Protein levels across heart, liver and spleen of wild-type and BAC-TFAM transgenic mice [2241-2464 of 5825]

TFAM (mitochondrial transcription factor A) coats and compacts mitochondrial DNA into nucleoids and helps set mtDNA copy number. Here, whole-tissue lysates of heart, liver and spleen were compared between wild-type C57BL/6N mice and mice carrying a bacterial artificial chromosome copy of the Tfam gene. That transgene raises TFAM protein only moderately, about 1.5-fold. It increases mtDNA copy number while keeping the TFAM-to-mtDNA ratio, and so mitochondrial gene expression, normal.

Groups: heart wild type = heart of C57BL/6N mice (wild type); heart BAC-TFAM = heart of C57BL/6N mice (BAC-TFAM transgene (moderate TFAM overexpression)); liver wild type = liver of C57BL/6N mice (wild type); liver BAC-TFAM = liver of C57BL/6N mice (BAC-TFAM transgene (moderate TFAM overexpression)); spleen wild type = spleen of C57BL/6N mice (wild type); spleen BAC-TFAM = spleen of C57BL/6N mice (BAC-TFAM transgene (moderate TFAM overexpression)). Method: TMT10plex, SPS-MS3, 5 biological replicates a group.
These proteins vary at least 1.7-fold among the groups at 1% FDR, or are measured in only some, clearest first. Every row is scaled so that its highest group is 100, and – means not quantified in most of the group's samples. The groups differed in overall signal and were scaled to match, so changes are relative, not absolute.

| Gene name | Protein name | heart wild type | heart BAC-TFAM | liver wild type | liver BAC-TFAM | spleen wild type | spleen BAC-TFAM |
| --- | --- | --- | --- | --- | --- | --- | --- |
| Rab11fip5 | Rab11 family-interacting protein 5 | 98 | 100 | – | – | 14 | 15 |
| Spryd4 | SPRY domain-containing protein 4 | 80 | 87 | 66 | 100 | 9 | 10 |
| Rae1 | mRNA export factor | 19 | 16 | 13 | 14 | 92 | 100 |
| Lratd2 | LRAT domain containing 1 | 13 | 16 | 100 | 88 | 4 | 5 |
| Nherf2 | Na(+)/H(+) exchange regulatory cofactor NHE-RF2 | 97 | 100 | 22 | 22 | 23 | 24 |
| Rnf166 | E3 ubiquitin-protein ligase RNF166 | 99 | 100 | 12 | 13 | 42 | 35 |
| Bicra | BRD4-interacting chromatin-remodeling complex-associated protein | – | – | 12 | 12 | 90 | 100 |
| Prodh | Proline dehydrogenase 1, mitochondrial | 21 | 25 | 100 | 94 | – | – |
| Rbm7 | RNA-binding protein 7 | 13 | 12 | 54 | 56 | 100 | 99 |
| Nsun6 | tRNA (cytosine(72)-C(5))-methyltransferase NSUN6 | – | – | 11 | 12 | 96 | 100 |
| Cant1 | Soluble calcium-activated nucleotidase 1 | 11 | 12 | 30 | 30 | 94 | 100 |
| Cisd1 | CDGSH iron-sulfur domain-containing protein 1 | 81 | 100 | 69 | 64 | 10 | 12 |
| Mrpl34 | Large ribosomal subunit protein bL34m | 100 | 95 | 22 | 19 | 13 | 13 |
| Fgf1 | Fibroblast growth factor 1 | 100 | 99 | 20 | 20 | 16 | 17 |
| Mrps23 | Small ribosomal subunit protein mS23 | 100 | 99 | 36 | 36 | 14 | 14 |
| Stk11 | Serine/threonine-protein kinase STK11 | 90 | 100 | 13 | 14 | – | – |
| Sgsh | Heparan N-sulfatase | – | – | 7 | 8 | 100 | 93 |
| Agk | Acylglycerol kinase, mitochondrial | 82 | 100 | 12 | 13 | 13 | 15 |
| Unc119 | Protein unc-119 homolog A | 27 | 24 | 15 | 17 | 100 | 91 |
| Polg | DNA polymerase subunit gamma-1 | 86 | 100 | 12 | 12 | – | – |
| Ptp4a2/Ptp4a1 | Protein tyrosine phosphatase type IVA 2 | 10 | 11 | 99 | 100 | 14 | 20 |
| Rbm45 | RNA-binding protein 45 | 29 | 31 | 10 | 10 | 100 | 99 |
| Synj1 | Synaptojanin-1 | 41 | 47 | 21 | 20 | 98 | 100 |
| Mrpl22 | Large ribosomal subunit protein uL22m | 73 | 100 | 32 | 34 | 12 | 15 |
| Rpp14 | Hydroxyacyl-thioester dehydratase type 2 | 100 | 76 | 7 | 7 | – | – |
| Akr1b1 | Aldo-keto reductase family 1 member B1 | 100 | 98 | 20 | 23 | 70 | 69 |
| Rab3ip | Rab-3A-interacting protein | 80 | 100 | 26 | 25 | 16 | 15 |
| Comt | Catechol O-methyltransferase | 22 | 28 | 100 | 99 | 8 | 9 |
| Rreb1 | Ras-responsive element-binding protein 1 | 16 | 17 | 45 | 46 | 95 | 100 |
| Mlf2 | Myeloid leukemia factor 2 | 93 | 100 | 19 | 18 | 27 | 27 |
| Ankrd52 | Serine/threonine-protein phosphatase 6 regulatory ankyrin repeat subunit C | 33 | 36 | 10 | 11 | 100 | 84 |
| Srp9 | Signal recognition particle 9 kDa protein | 11 | 4 | 100 | 93 | 27 | 31 |
| Hspe1 | 10 kDa heat shock protein, mitochondrial | 100 | 96 | 53 | 47 | 15 | 13 |
| Rabggta | Geranylgeranyl transferase type-2 subunit alpha | 12 | 13 | 100 | 90 | 62 | 64 |
| Rpl3 | Large ribosomal subunit protein uL3 | 18 | 16 | 90 | 100 | 35 | 34 |
| Aftph | Aftiphilin | 17 | 17 | 53 | 50 | 100 | 97 |
| Septin6 | Septin-6 | 8 | 8 | 10 | 12 | 100 | 99 |
| Acot7 | Cytosolic acyl coenzyme A thioester hydrolase | 94 | 100 | 28 | 29 | 20 | 20 |
| Itsn2 | Intersectin-2 | 22 | 25 | 66 | 64 | 100 | 100 |
| Poldip3 | Polymerase delta-interacting protein 3 | 12 | 13 | 42 | 42 | 99 | 100 |
| Jak1 | Tyrosine-protein kinase JAK1 | 8 | 8 | 13 | 11 | 94 | 100 |
| Arfgef1 | Brefeldin A-inhibited guanine nucleotide-exchange protein 1 | 45 | 48 | 18 | 21 | 78 | 100 |
| Serpinb1a | Leukocyte elastase inhibitor A | 6 | 6 | 21 | 26 | 100 | 98 |
| Gorasp1 | Golgi reassembly-stacking protein 1 | 13 | 14 | 92 | 100 | 18 | 23 |
| Git2 | GIT ArfGAP 2 | 37 | 39 | 20 | 19 | 100 | 96 |
| Snrpe | Small nuclear ribonucleoprotein E | 10 | 11 | 34 | 33 | 100 | 87 |
| Mtmr3 | Phosphatidylinositol-3,5-bisphosphate 3-phosphatase MTMR3 | – | – | 18 | 17 | 100 | 95 |
| Sub1 | Activated RNA polymerase II transcriptional coactivator p15 | 19 | 15 | 22 | 23 | 100 | 98 |
| Cd44 | CD44 antigen | – | – | 10 | 10 | 100 | 86 |
| Akap13 | A-kinase anchor protein 13 | 19 | 19 | 29 | 28 | 99 | 100 |
| Eef1e1 | Eukaryotic translation elongation factor 1 epsilon-1 | 7 | 7 | 82 | 100 | 42 | 40 |
| Selenoo | Protein adenylyltransferase SelO, mitochondrial | 46 | 49 | 87 | 100 | 12 | 12 |
| Sh2b1 | SH2B adapter protein 1 | 37 | 37 | 100 | 93 | 19 | 18 |
| Arhgef12 | Rho guanine nucleotide exchange factor 12 | 36 | 38 | 100 | 98 | 20 | 19 |
| Fyttd1 | UAP56-interacting factor | 100 | 94 | 12 | 11 | 70 | 61 |
| Wdr70 | WD repeat-containing protein 70 | – | – | 15 | 14 | 100 | 97 |
| Armc10 | Armadillo repeat-containing protein 10 | 88 | 94 | 10 | 11 | 100 | 100 |
| Chd2 | Chromodomain-helicase-DNA-binding protein 2 | 21 | 21 | 46 | 49 | 91 | 100 |
| Rigi | Antiviral innate immune response receptor RIG-I | 15 | 17 | 57 | 72 | 93 | 100 |
| Zcchc8 | Zinc finger CCHC domain-containing protein 8 | 18 | 17 | 27 | 28 | 98 | 100 |
| Atg2b | Autophagy-related protein 2 homolog B | 16 | 21 | 100 | 87 | 56 | 54 |
| Fam118b | Protein FAM118B | 11 | 11 | – | – | 100 | 86 |
| Cblb | E3 ubiquitin-protein ligase CBL-B | – | – | 10 | 10 | 84 | 100 |
| Btf3l4 | Transcription factor BTF3 homolog 4 | 46 | 56 | 100 | 88 | 16 | 14 |
| As3mt | Arsenite methyltransferase | 60 | 59 | 91 | 100 | 20 | 20 |
| Rps13 | Small ribosomal subunit protein uS15 | 29 | 33 | 100 | 89 | 22 | 20 |
| Baz1b | Tyrosine-protein kinase BAZ1B | 20 | 19 | 22 | 23 | 97 | 100 |
| Epb42 | Protein 4.2 | 44 | 68 | 6 | 9 | 100 | 92 |
| Rnase4 | Ribonuclease 4 | 9 | 8 | 100 | 84 | 22 | 14 |
| Ptpn12 | Tyrosine-protein phosphatase non-receptor type 12 | 19 | 19 | 46 | 49 | 100 | 90 |
| Fdx2 | Ferredoxin-2, mitochondrial | 99 | 100 | 58 | 54 | 14 | 12 |
| Papola | Poly(A) polymerase alpha | 13 | 13 | 25 | 22 | 100 | 93 |
| Bora | Protein aurora borealis | 100 | 54 | – | – | 6 | 5 |
| Yrdc | Threonylcarbamoyl-AMP synthase | 21 | 21 | 100 | 78 | 13 | 14 |
| Ccdc47 | PAT complex subunit CCDC47 | 20 | 20 | 97 | 100 | 24 | 24 |
| Timm50 | Mitochondrial import inner membrane translocase subunit TIM50 | 90 | 100 | 20 | 20 | 17 | 18 |
| Dnajc30 | DnaJ homolog subfamily C member 30, mitochondrial | 8 | 8 | 85 | 100 | – | – |
| Atxn1l | Ataxin-1-like | 18 | 16 | 34 | 36 | 99 | 100 |
| Nop56 | Nucleolar protein 56 | 21 | 20 | 88 | 84 | 87 | 100 |
| Srsf9 | Serine/arginine-rich splicing factor 9 | 11 | 11 | 27 | 28 | 95 | 100 |
| Ctnnb1 | Catenin beta-1 | 98 | 100 | 93 | 92 | 19 | 19 |
| Pde5a | cGMP-specific 3',5'-cyclic phosphodiesterase | 7 | 10 | – | – | 93 | 100 |
| Ccdc86 | Coiled-coil domain-containing protein 86 | – | – | 16 | 14 | 100 | 93 |
| Ptpn11 | Tyrosine-protein phosphatase non-receptor type 11 | 96 | 100 | 24 | 22 | 34 | 34 |
| Tmem30a | Cell cycle control protein 50A | 15 | 10 | 100 | 89 | 22 | 23 |
| Mre11 | Double-strand break repair protein MRE11 | – | – | 11 | 13 | 100 | 98 |
| Cst3 | Cystatin-C | 100 | 87 | 11 | 10 | 60 | 51 |
| Dcaf1 | DDB1- and CUL4-associated factor 1 | 38 | 42 | 17 | 19 | 89 | 100 |
| Psma4 | Proteasome subunit alpha type-4 | 18 | 19 | 50 | 52 | 98 | 100 |
| Vamp7 | Vesicle-associated membrane protein 7 | – | – | 100 | 76 | 8 | 11 |
| Retnlg | Resistin-like gamma | – | – | 4 | 4 | 100 | 93 |
| Mef2c | Myocyte enhancer factor 2C | 12 | 11 | – | – | 100 | 95 |
| Ctsb | Cathepsin B | 17 | 16 | 65 | 72 | 100 | 95 |
| Nxn | Nucleoredoxin | 8 | 11 | – | – | 89 | 100 |
| Vasn | Vasorin | 15 | 16 | 53 | 44 | 96 | 100 |
| Arhgap12 | Rho GTPase-activating protein 12 | 43 | 42 | 93 | 100 | 21 | 21 |
| Flnb | Filamin-B | 46 | 50 | 100 | 92 | 21 | 24 |
| Pon1 | Serum paraoxonase/arylesterase 1 | 42 | 41 | 71 | 100 | 11 | 11 |
| Mpg | DNA-3-methyladenine glycosylase | – | – | 13 | 14 | 98 | 100 |
| Znf787 | Zinc finger protein 787 | 15 | 14 | 38 | 38 | 100 | 100 |
| Ahctf1 | Protein ELYS | 12 | 10 | 57 | 51 | 100 | 94 |
| Cdk12 | Cyclin-dependent kinase 12 | – | – | 14 | 13 | 93 | 100 |
| Nsrp1 | Nuclear speckle splicing regulatory protein 1 | 27 | 28 | 11 | 14 | 91 | 100 |
| Abitram | Protein Abitram | – | – | 8 | 7 | 93 | 100 |
| Myh11 | Myosin-11 | 100 | 80 | 11 | 15 | 70 | 73 |
| Phf2 | Lysine-specific demethylase PHF2 | 49 | 52 | 16 | 14 | 100 | 100 |
| Cd1d2/Cd1d1 | Antigen-presenting glycoprotein CD1d2 | – | – | 100 | 75 | 7 | 6 |
| Serpina3n | Serine protease inhibitor A3N | 100 | 84 | 52 | 36 | 10 | 8 |
| Psme4 | Proteasome activator complex subunit 4 | 87 | 100 | 7 | 6 | 3 | 3 |
| Natd1 | Protein NATD1 | 15 | 16 | 30 | 31 | 100 | 97 |
| Slc25a5 | ADP/ATP translocase 2 | 100 | 95 | 41 | 39 | 14 | 13 |
| Agrn | Agrin | 81 | 100 | 21 | 22 | 18 | 20 |
| Klf2 | Krueppel-like factor 2 | 72 | 69 | 14 | 15 | 100 | 87 |
| Adprh | ADP-ribosylhydrolase ARH1 | 28 | 42 | 9 | 10 | 100 | 98 |
| Gsta1 | Glutathione S-transferase A1 | 6 | 7 | 100 | 86 | – | – |
| Naalad2 | N-acetylated-alpha-linked acidic dipeptidase 2 | 100 | 94 | 42 | 57 | 17 | 18 |
| Cisd2 | CDGSH iron-sulfur domain-containing protein 2 | 8 | 5 | 98 | 100 | 53 | 60 |
| Chchd1 | Small ribosomal subunit protein mS37 | 100 | 94 | 43 | 42 | 14 | 15 |
| Slc12a6 | Solute carrier family 12 member 6 | – | – | 10 | 12 | 97 | 100 |
| Hmgn1 | Non-histone chromosomal protein HMG-14 | 20 | 15 | 4 | 2 | 100 | 86 |
| Larp4 | La-related protein 4 | 17 | 16 | 100 | 85 | 26 | 29 |
| Cp | Ceruloplasmin | 100 | 96 | 19 | 18 | 20 | 21 |
| Ttc14 | Tetratricopeptide repeat protein 14 | – | – | 10 | 13 | 96 | 100 |
| Glb1 | Beta-galactosidase | 15 | 14 | 38 | 37 | 93 | 100 |
| Mta1 | Metastasis-associated protein MTA1 | 21 | 22 | 23 | 25 | 99 | 100 |
| Znf593 | Zinc finger protein 593 | 18 | 15 | 16 | 12 | 98 | 100 |
| Bola3 | BolA-like protein 3 | 85 | 100 | 38 | 32 | 18 | 15 |
| Zc3hc1 | Zinc finger C3HC-type protein 1 | 33 | 33 | 15 | 14 | 100 | 98 |
| Birc2 | Baculoviral IAP repeat-containing protein 2 | – | – | 14 | 13 | 83 | 100 |
| Bloc1s2 | Biogenesis of lysosome-related organelles complex 1 subunit 2 | 21 | 19 | 37 | 40 | 88 | 100 |
| Fbl | rRNA 2'-O-methyltransferase fibrillarin | 19 | 17 | 47 | 45 | 96 | 100 |
| Gimap8 | GTPase IMAP family member 8 | 11 | 11 | 15 | 18 | 100 | 97 |
| Lsm14a | Protein LSM14 homolog A | 20 | 16 | 42 | 41 | 100 | 94 |
| Frmd8 | FERM domain-containing protein 8 | – | – | 11 | 10 | 92 | 100 |
| Uhrf2 | E3 ubiquitin-protein ligase UHRF2 | – | – | 13 | 13 | 91 | 100 |
| Syap1 | Synapse-associated protein 1 | 16 | 21 | 100 | 97 | 14 | 15 |
| Plec | Plectin | 100 | 99 | 26 | 25 | 21 | 21 |
| Tubgcp3 | Gamma-tubulin complex component 3 | – | – | 12 | 13 | 100 | 97 |
| Cfap20 | Cilia- and flagella-associated protein 20 | 11 | 7 | – | – | 86 | 100 |
| Alox12 | Polyunsaturated fatty acid lipoxygenase ALOX12 | 20 | 38 | 10 | 11 | 83 | 100 |
| Coro1a | Coronin-1A | 16 | 13 | 14 | 17 | 100 | 96 |
| Pcyt2 | Ethanolamine-phosphate cytidylyltransferase | 37 | 36 | 95 | 100 | 20 | 22 |
| Arsb | Arylsulfatase B | 17 | 18 | 85 | 75 | 89 | 100 |
| Epx | Eosinophil peroxidase | – | – | 7 | 12 | 95 | 100 |
| Foxo1 | Forkhead box protein O1 | – | – | 11 | 8 | 98 | 100 |
| Prxl2b | Prostamide/prostaglandin F synthase | 92 | 100 | 19 | 21 | 97 | 89 |
| Anxa2 | Annexin A2 | 100 | 95 | 19 | 20 | 65 | 60 |
| Palld | Palladin | 96 | 100 | 21 | 19 | 36 | 39 |
| Stk38l | Serine/threonine-protein kinase 38-like | 89 | 100 | 23 | 24 | 21 | 22 |
| Polr1d | DNA-directed RNA polymerases I and III subunit RPAC2 | 17 | 16 | 57 | 65 | 100 | 99 |
| Edc4 | Enhancer of mRNA-decapping protein 4 | 96 | 95 | 21 | 23 | 98 | 100 |
| Pnpo | Pyridoxine-5'-phosphate oxidase | 23 | 19 | 100 | 100 | 23 | 21 |
| Rbm42 | RNA-binding protein 42 | 19 | 19 | 100 | 100 | 60 | 62 |
| Rpl19 | Large ribosomal subunit protein eL19 | 25 | 25 | 100 | 72 | 18 | 17 |
| Mapkapk2 | MAP kinase-activated protein kinase 2 | 98 | 99 | 23 | 24 | 97 | 100 |
| Rhot1 | Mitochondrial Rho GTPase 1 | 77 | 100 | 24 | 23 | 10 | 12 |
| Pde3b | cGMP-inhibited 3',5'-cyclic phosphodiesterase 3B | – | – | 94 | 100 | 12 | 18 |
| Dido1 | Death-inducer obliterator 1 | 26 | 25 | 18 | 17 | 98 | 100 |
| Dlgap4 | Disks large-associated protein 4 | 42 | 30 | 13 | 11 | 100 | 100 |
| Nsd2 | Histone-lysine N-methyltransferase NSD2 | – | – | 8 | 7 | 100 | 82 |
| 2700097O09Rik | RIKEN cDNA 2700097O09 gene | 78 | 100 | – | – | 8 | 8 |
| Dapk3 | Death-associated protein kinase 3 | – | – | 14 | 16 | 95 | 100 |
| Dnm3 | Dynamin-3 | 10 | 12 | 87 | 90 | 97 | 100 |
| Riox2 | Ribosomal oxygenase 2 | 13 | 12 | – | – | 94 | 100 |
| P01646 | Ig kappa chain V-V region HP 123E6 | 85 | 100 | 22 | 31 | 7 | 7 |
| Utp15 | U3 small nucleolar RNA-associated protein 15 homolog | – | – | 10 | 9 | 96 | 100 |
| Rbm10 | RNA-binding protein 10 | 18 | 20 | 73 | 69 | 100 | 98 |
| Rpa1 | Replication protein A 70 kDa DNA-binding subunit | 36 | 38 | 21 | 24 | 94 | 100 |
| Rbfa | Putative ribosome-binding factor A, mitochondrial | 100 | 90 | 44 | 39 | 14 | 16 |
| Slc25a3 | Solute carrier family 25 member 3 | 65 | 100 | 23 | 22 | 7 | 5 |
| Suclg1 | Succinate--CoA ligase [ADP/GDP-forming] subunit alpha, mitochondrial | 100 | 90 | 32 | 31 | 13 | 11 |
| Suclg2 | Succinate--CoA ligase [GDP-forming] subunit beta, mitochondrial | 95 | 100 | 71 | 67 | 22 | 21 |
| Pi4kb | Phosphatidylinositol 4-kinase beta | 16 | 18 | 100 | 98 | 83 | 87 |
| Psmg3 | Proteasome assembly chaperone 3 | 12 | 12 | 75 | 100 | 12 | 14 |
| Ap1g2 | AP-1 complex subunit gamma-like 2 | 9 | 10 | – | – | 94 | 100 |
| Ppp2ca | Serine/threonine-protein phosphatase 2A catalytic subunit alpha isoform | 100 | 90 | 12 | 14 | 12 | 13 |
| Rbpms2 | RNA-binding protein with multiple splicing 2 | 85 | 100 | 91 | 83 | 13 | 15 |
| Efhd1 | EF-hand domain-containing protein D1 | 12 | 12 | – | – | 89 | 100 |
| Metap1 | Methionine aminopeptidase 1 | 13 | 15 | 53 | 55 | 83 | 100 |
| Wasf2 | Actin-binding protein WASF2 | 10 | 9 | 39 | 29 | 100 | 92 |
| Angptl2 | Angiopoietin-related protein 2 | 100 | 96 | – | – | 16 | 15 |
| Osbpl11 | Oxysterol-binding protein-related protein 11 | 17 | 20 | 100 | 94 | 89 | 88 |
| Virma | Protein virilizer homolog | – | – | 8 | 11 | 100 | 87 |
| Skic2 | Superkiller complex protein 2 | 8 | 8 | 96 | 100 | 79 | 73 |
| Rbm28 | RNA-binding protein 28 | 28 | 18 | 14 | 13 | 93 | 100 |
| Ano6 | Anoctamin-6 | 13 | 14 | – | – | 100 | 94 |
| Cdc42 | Cell division control protein 42 homolog | 35 | 30 | 19 | 19 | 100 | 95 |
| Gvin1 | Interferon-induced very large GTPase 1 | 14 | 13 | 29 | 30 | 100 | 100 |
| Prkar2a | cAMP-dependent protein kinase type II-alpha regulatory subunit | 99 | 100 | 84 | 74 | 27 | 25 |
| Dcaf11 | DDB1- and CUL4-associated factor 11 | 31 | 27 | 100 | 99 | 16 | 18 |
| Cyb5r3 | NADH-cytochrome b5 reductase 3 | 30 | 33 | 100 | 82 | 10 | 12 |
| Ahsg | Alpha-2-HS-glycoprotein | 100 | 63 | 14 | 17 | 11 | 10 |
| Wbp11 | WW domain-binding protein 11 | 20 | 20 | 40 | 42 | 100 | 97 |
| Ddx21 | Nucleolar RNA helicase 2 | 21 | 22 | 49 | 50 | 100 | 94 |
| Ctsf | Cathepsin F | 57 | 67 | 97 | 100 | 16 | 14 |
| Cox7c | Cytochrome c oxidase subunit 7C, mitochondrial | 100 | 85 | 62 | 50 | 10 | 11 |
| Ap3d1 | AP-3 complex subunit delta-1 | 99 | 100 | 91 | 88 | 22 | 24 |
| Crk | Adapter molecule crk | 92 | 100 | 59 | 56 | 21 | 23 |
| Mpc1 | Mitochondrial pyruvate carrier 1 | 74 | 100 | 5 | 6 | – | – |
| Pop7 | Ribonuclease P protein subunit p20 | – | – | 13 | 11 | 84 | 100 |
| Trim12c | Tripartite motif-containing 12C | 12 | 10 | 86 | 100 | 32 | 34 |
| Pip5k1c | Phosphatidylinositol 4-phosphate 5-kinase type-1 gamma | 10 | 11 | 9 | 9 | 100 | 98 |
| Mbl2 | Mannose-binding protein C | 31 | 27 | 100 | 91 | 15 | 14 |
| Zyx | Zyxin | 97 | 90 | 18 | 16 | 100 | 96 |
| Ncoa6 | Nuclear receptor coactivator 6 | – | – | 10 | 12 | 95 | 100 |
| Tpm2 | Tropomyosin 2, beta | 100 | 86 | 15 | 18 | 88 | 84 |
| Pikfyve | 1-phosphatidylinositol 3-phosphate 5-kinase | – | – | 16 | 16 | 98 | 100 |
| Cask | Peripheral plasma membrane protein CASK | 20 | 20 | 88 | 100 | 13 | 15 |
| Commd10 | COMM domain-containing protein 10 | 13 | 18 | 100 | 97 | 19 | 22 |
| Toe1 | Target of EGR1 protein 1 | 15 | 15 | 12 | 12 | 89 | 100 |
| Dguok | Deoxyguanosine kinase, mitochondrial | 65 | 100 | 6 | 9 | 18 | 19 |
| Pnp | Purine nucleoside phosphorylase | 9 | 10 | 64 | 100 | 35 | 34 |
| Vezf1 | Vascular endothelial zinc finger 1 | 14 | 17 | 21 | 23 | 80 | 100 |
| Kdm3a | Lysine-specific demethylase 3A | – | – | 12 | 14 | 100 | 92 |
| Phf5a | PHD finger-like domain-containing protein 5A | 14 | 9 | 33 | 31 | 97 | 100 |
| Fam210b | Protein FAM210B, mitochondrial | 13 | 18 | 100 | 94 | 20 | 15 |
| Golga5 | Golgin subfamily A member 5 | 23 | 23 | 100 | 90 | 75 | 76 |
| Txnip | Thioredoxin-interacting protein | 66 | 100 | 11 | 12 | 65 | 65 |
| Vasp | Vasodilator-stimulated phosphoprotein | 28 | 25 | 17 | 18 | 94 | 100 |
| Prpf18 | Pre-mRNA-splicing factor 18 | 81 | 78 | 18 | 19 | 100 | 96 |
| Arhgap17 | Rho GTPase-activating protein 17 | 20 | 19 | 16 | 15 | 100 | 83 |
| Map4k2 | Mitogen-activated protein kinase kinase kinase kinase 2 | 15 | 17 | – | – | 90 | 100 |
| Acsf3 | Malonate--CoA ligase ACSF3, mitochondrial | 91 | 100 | 40 | 46 | 13 | 15 |
| Cpped1 | Serine/threonine-protein phosphatase CPPED1 | 94 | 98 | 83 | 100 | 17 | 16 |